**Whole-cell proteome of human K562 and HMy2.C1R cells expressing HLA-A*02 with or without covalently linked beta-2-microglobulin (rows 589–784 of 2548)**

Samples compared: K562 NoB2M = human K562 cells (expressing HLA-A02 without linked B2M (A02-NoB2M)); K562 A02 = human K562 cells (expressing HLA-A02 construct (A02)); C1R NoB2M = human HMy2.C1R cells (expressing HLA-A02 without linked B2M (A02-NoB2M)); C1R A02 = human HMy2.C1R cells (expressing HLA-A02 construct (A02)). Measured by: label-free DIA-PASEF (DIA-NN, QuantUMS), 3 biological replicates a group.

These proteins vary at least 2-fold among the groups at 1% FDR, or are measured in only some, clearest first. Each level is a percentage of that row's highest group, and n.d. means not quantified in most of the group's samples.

symbol,name,K562 NoB2M,K562 A02,C1R NoB2M,C1R A02
TYMS,Thymidylate synthase,98,45,33,100
SH3GLB2,Endophilin-B2,32,43,100,79
SP4,Transcription factor Sp4,24,28,100,81
ASF1B,Histone chaperone ASF1B,55,28,54,100
NISCH,Nischarin,99,100,35,35
NTHL1,Endonuclease III-like protein 1,35,31,100,80
TLE3,Transducin-like enhancer protein 3,35,35,100,90
SGMS1,Phosphatidylcholine:ceramide cholinephosphotransferase 1,100,61,17,n.d.
OSBPL11,Oxysterol-binding protein-related protein 11,46,34,91,100
SCRN2,Secernin-2,29,39,100,73
EIF2AK2,"Interferon-induced, double-stranded RNA-activated protein kinase",40,35,87,100
HSPBP1,Hsp70-binding protein 1,100,99,36,46
RUBCN,Run domain Beclin-1-interacting and cysteine-rich domain-containing protein,35,33,100,82
RGS12,Regulator of G-protein signaling 12,22,24,94,100
HDHD5,Haloacid dehalogenase-like hydrolase domain-containing 5,36,43,100,89
RAB31,Ras-related protein Rab-31,100,91,43,32
SKP2,S-phase kinase-associated protein 2,100,60,22,47
MLLT11,Protein AF1q,100,61,n.d.,19
ESRRA,Steroid hormone receptor ERR1,100,48,24,27
GLCCI1,Glucocorticoid-induced transcript 1 protein,30,32,100,93
TBPL1,TATA box-binding protein-like 1,100,98,32,35
ARMC10,Armadillo repeat-containing protein 10,76,100,44,34
SACM1L,Phosphatidylinositol-3-phosphatase SAC1,95,100,35,33
TMEM135,Transmembrane protein 135,31,27,87,100
TRIT1,tRNA dimethylallyltransferase,100,99,35,37
VPS37C,Vacuolar protein sorting-associated protein 37C,100,89,28,31
THUMPD3,tRNA (guanine(6)-N(2))-methyltransferase THUMP3,100,86,34,41
PPP1R16B,Protein phosphatase 1 regulatory inhibitor subunit 16B,19,29,100,100
SIPA1L1,Signal-induced proliferation-associated 1-like protein 1,31,29,86,100
DYNLT3,Dynein light chain Tctex-type 3,25,28,100,86
TP53BP2,Apoptosis-stimulating of p53 protein 2,100,84,30,30
PNPLA4,Patatin-like phospholipase domain-containing protein 4,58,29,87,100
MDM1,Nuclear protein MDM1,19,30,100,94
ANXA11,Annexin A11,94,100,34,34
NDUFAF6,"NADH dehydrogenase (ubiquinone) complex I, assembly factor 6",91,100,31,27
SNX25,Sorting nexin-25,28,30,100,76
SSX2IP,Afadin- and alpha-actinin-binding protein,100,81,21,29
TRERF1,Transcriptional-regulating factor 1,17,26,95,100
BUB1B,Mitotic checkpoint serine/threonine-protein kinase BUB1 beta,100,86,32,63
NASP,Nuclear autoantigenic sperm protein,97,100,35,43
EGLN1,Egl nine homolog 1,78,100,32,29
DEPDC5,GATOR1 complex protein DEPDC5,27,26,99,100
SOAT1,Sterol O-acyltransferase 1,45,33,100,90
FLOT1,Flotillin-1,88,100,43,37
PSMD5,26S proteasome non-ATPase regulatory subunit 5,85,100,37,34
MBOAT7,Membrane-bound acylglycerophosphatidylinositol O-acyltransferase MBOAT7,83,100,38,30
TSC22D3,TSC22 domain family protein 3,n.d.,22,100,82
STXBP6,Syntaxin-binding protein 6,n.d.,22,98,100
JADE3,Protein Jade-3,32,31,100,66
CSRP1,Cysteine and glycine-rich protein 1,33,43,97,100
HINT2,Adenosine 5'-monophosphoramidase HINT2,30,37,100,71
CTSS,Cathepsin S,30,48,100,94
INPP1,Inositol polyphosphate 1-phosphatase,27,47,100,100
SPHK2,Sphingosine kinase 2,25,21,100,83
RASA4,Ras GTPase-activating protein 4,23,30,92,100
NFATC2,"Nuclear factor of activated T-cells, cytoplasmic 2",39,35,100,92
PIK3CB,"Phosphatidylinositol 4,5-bisphosphate 3-kinase catalytic subunit beta isoform",82,100,30,27
VWA5A,von Willebrand factor A domain-containing protein 5A,58,100,45,32
MCFD2,Multiple coagulation factor deficiency protein 2,100,98,37,30
TMEM205,Transmembrane protein 205,30,28,100,99
PPFIBP1,Liprin-beta-1,n.d.,24,99,100
EEF1E1,Eukaryotic translation elongation factor 1 epsilon-1,79,100,33,35
MYH9,Myosin-9,36,45,100,88
CCNB2,G2/mitotic-specific cyclin-B2,100,72,28,50
SHFL,Shiftless antiviral inhibitor of ribosomal frameshifting protein,26,38,100,68
TPST2,Protein-tyrosine sulfotransferase 2,100,92,26,29
ILRUN,Protein ILRUN,92,100,33,30
TNFRSF10B,Tumor necrosis factor receptor superfamily member 10B,71,100,35,24
SMUG1,Single-strand selective monofunctional uracil DNA glycosylase,79,100,28,24
PPFIBP2,Liprin-beta-2,34,39,100,89
CIZ1,Cip1-interacting zinc finger protein,100,66,32,46
CUEDC2,CUE domain-containing protein 2,44,28,61,100
CTSH,Pro-cathepsin H,33,39,100,99
PRDX5,"Peroxiredoxin-5, mitochondrial",72,100,36,31
LNPEP,Leucyl-cystinyl aminopeptidase,32,45,100,82
FMC1,Protein FMC1 homolog,94,100,14,32
NFU1,"NFU1 iron-sulfur cluster scaffold homolog, mitochondrial",100,87,25,38
MACROD1,ADP-ribose glycohydrolase MACROD1,71,100,45,27
MAP2K6,Dual specificity mitogen-activated protein kinase kinase 6,22,22,100,97
BCL2L13,Bcl-2-like protein 13,92,100,44,36
STAT5A,Signal transducer and activator of transcription 5A,89,100,38,33
MLLT6,Protein AF-17,30,21,100,81
EPB41,Protein 4.1,90,100,43,36
FCHO1,F-BAR domain only protein 1,71,100,42,35
AMY1B/AMY1C/AMY1A/…,Alpha-amylase 1B,20,n.d.,78,100
PBX2,Pre-B-cell leukemia transcription factor 2,96,100,32,35
STK17A,Serine/threonine-protein kinase 17A,25,31,98,100
MTG2,Mitochondrial ribosome-associated GTPase 2,35,26,92,100
ATP6V1D,V-type proton ATPase subunit D,100,81,36,33
RAB29,Ras-related protein Rab-7L1,31,34,100,92
PTPRC,Receptor-type tyrosine-protein phosphatase C,38,66,100,94
FRYL,Protein furry homolog-like,44,37,93,100
ANKS1A,Ankyrin repeat and SAM domain-containing protein 1A,97,100,38,35
CDCA2,Cell division cycle-associated protein 2,100,77,33,65
RBM38,RNA-binding protein 38,38,32,100,86
PCBD1,Pterin-4-alpha-carbinolamine dehydratase,72,100,43,32
CAMKMT,Calmodulin-lysine N-methyltransferase,35,29,95,100
CCNA2,Cyclin-A2,100,84,33,49
SP100,Nuclear autoantigen Sp-100,38,39,100,95
ESCO2,N-acetyltransferase ESCO2,100,96,28,43
PCYOX1,Prenylcysteine oxidase 1,71,100,41,30
TALDO1,Transaldolase,87,100,29,29
CRTAP,Cartilage-associated protein,100,85,34,32
NUDT4,Diphosphoinositol polyphosphate phosphohydrolase 2,100,94,31,35
PDLIM7,PDZ and LIM domain protein 7,83,100,36,32
AFTPH,Aftiphilin,35,36,100,81
GLA,Alpha-galactosidase A,42,32,94,100
RNH1,Ribonuclease inhibitor,67,100,33,31
RAB3A,Ras-related protein Rab-3A,30,29,100,89
ACSF2,"Medium-chain acyl-CoA ligase ACSF2, mitochondrial",32,49,100,73
NGLY1,Peptide-N(4)-(N-acetyl-beta-glucosaminyl)asparagine amidase,93,100,36,31
S100A11,Protein S100-A11,62,100,33,30
FAM117A,Protein FAM117A,84,100,27,34
CRK,Adapter molecule crk,98,100,35,36
PARP4,Protein mono-ADP-ribosyltransferase PARP4,28,33,92,100
PRKDC,DNA-dependent protein kinase catalytic subunit,90,100,37,36
CSGALNACT2,Chondroitin sulfate N-acetylgalactosaminyltransferase 2,28,28,100,74
DPP9,Dipeptidyl peptidase 9,38,38,100,66
MYO9B,Unconventional myosin-IXb,38,44,100,82
NEO1,Neogenin,n.d.,21,100,83
XRCC3,DNA repair protein XRCC3,40,33,48,100
SAMSN1,SAM domain-containing protein SAMSN-1,85,100,73,37
CWC25,Pre-mRNA-splicing factor CWC25 homolog,39,31,73,100
PSME1,Proteasome activator complex subunit 1,33,47,100,85
SLC12A6,Solute carrier family 12 member 6,32,30,100,80
SUGT1,Protein SGT1 homolog,41,35,89,100
UBAC2,Ubiquitin-associated domain-containing protein 2,100,63,33,30
TK2,"Thymidine kinase 2, mitochondrial",49,100,31,20
PHAF1,Phagosome assembly factor 1,32,35,100,83
PAK1,Serine/threonine-protein kinase PAK 1,18,28,96,100
FKBP14,Peptidyl-prolyl cis-trans isomerase FKBP14,71,100,n.d.,13
AURKB,Aurora kinase B,92,100,32,52
TMA16,Translation machinery-associated protein 16,41,34,100,92
ARMC9,LisH domain-containing protein ARMC9,17,13,100,94
CARD6,Caspase recruitment domain-containing protein 6,100,71,20,38
LDAH,Lipid droplet-associated hydrolase,100,93,39,37
SLC27A1,Long-chain fatty acid transport protein 1,28,44,100,57
BAIAP2L1,BAR/IMD domain-containing adapter protein 2-like 1,100,90,52,36
MNX1,Motor neuron and pancreas homeobox protein 1,97,100,31,24
NUF2,Kinetochore protein Nuf2,100,92,36,57
ZDHHC3,Palmitoyltransferase ZDHHC3,100,88,32,31
FERMT3,Fermitin family homolog 3,79,100,43,39
LMNA,Prelamin-A/C,79,100,44,37
NUDT22,Uridine diphosphate glucose pyrophosphatase NUDT22,89,100,31,34
ERCC4,DNA repair endonuclease XPF,35,35,100,91
TTC7B,Tetratricopeptide repeat protein 7B,86,100,25,17
SUCLG2,"Succinate--CoA ligase [GDP-forming] subunit beta, mitochondrial",84,100,34,33
LRRC28,Leucine-rich repeat-containing protein 28,19,26,86,100
ETFRF1,Electron transfer flavoprotein regulatory factor 1,75,100,17,23
NFATC2IP,NFATC2-interacting protein,49,34,78,100
SMARCA2,SWI/SNF-related matrix-associated actin-dependent regulator of chromatin subfamily A member 2,37,43,100,94
TFRC,Transferrin receptor protein 1,68,33,65,100
FEN1,Flap endonuclease 1,97,100,36,37
LGALS8,Galectin-8,100,84,30,34
RBM3,RNA-binding protein 3,100,68,26,63
MIS18A,Protein Mis18-alpha,100,83,26,39
SETD3,Actin-histidine N-methyltransferase,41,36,89,100
SYNRG,Synergin gamma,38,37,100,91
SLC25A13,"Electrogenic aspartate/glutamate antiporter SLC25A13, mitochondrial",100,97,38,37
TTC12,Tetratricopeptide repeat protein 12,41,27,88,100
TRIM59,Tripartite motif-containing protein 59,100,83,34,35
CASK,Peripheral plasma membrane protein CASK,27,41,100,94
PEX16,Peroxisomal membrane protein PEX16,37,34,100,91
CES2,Cocaine esterase,76,100,35,24
MMAA,"Methylmalonic aciduria type A protein, mitochondrial",15,28,100,89
VARS1,Valine--tRNA ligase,100,94,37,35
DGKZ,Diacylglycerol kinase zeta,80,100,36,33
CALU,Calumenin,75,100,43,33
CKAP2L,Cytoskeleton-associated protein 2-like,100,98,35,49
ASH2L,Set1/Ash2 histone methyltransferase complex subunit ASH2,100,96,43,38
MAP4K4,Mitogen-activated protein kinase kinase kinase kinase 4,99,100,46,31
NOA1,Nitric oxide-associated protein 1,100,78,36,48
KRT19,"Keratin, type I cytoskeletal 19",75,100,n.d.,12
GIT1,ARF GTPase-activating protein GIT1,35,43,100,88
PHC3,Polyhomeotic-like protein 3,31,36,100,90
IFT22,Intraflagellar transport protein 22 homolog,24,29,98,100
SLC39A7,Zinc transporter SLC39A7,73,100,30,27
MED13L,Mediator of RNA polymerase II transcription subunit 13-like,100,93,25,n.d.
YIF1A,Protein YIF1A,23,31,100,71
DTWD1,tRNA-uridine aminocarboxypropyltransferase 1,92,100,15,22
DHTKD1,2-oxoadipate dehydrogenase complex component E1,31,38,100,66
XYLB,Xylulose kinase,85,100,31,28
GSE1,Genetic suppressor element 1,100,77,36,34
ATP6V1G1,V-type proton ATPase subunit G 1,100,93,42,38
PRP4K,Serine/threonine-protein kinase PRP4 homolog,97,100,40,39
CUTC,Copper homeostasis protein cutC homolog,37,40,100,95
COL6A1,Collagen alpha-1(VI) chain,28,33,88,100
MAP4,Microtubule-associated protein 4,86,100,36,34
CRYAB,Alpha-crystallin B chain,100,18,n.d.,n.d.
PGPEP1,Pyroglutamyl-peptidase 1,87,100,52,30
UHRF1,E3 ubiquitin-protein ligase UHRF1,53,36,53,100
MYL6B,Myosin light chain 6B,35,47,100,81
CDK1,Cyclin-dependent kinase 1,100,90,35,68
MGST2,Microsomal glutathione S-transferase 2,100,86,31,30
HMGXB4,HMG domain-containing protein 4,31,38,96,100
SYNE3,Nesprin-3,33,50,100,95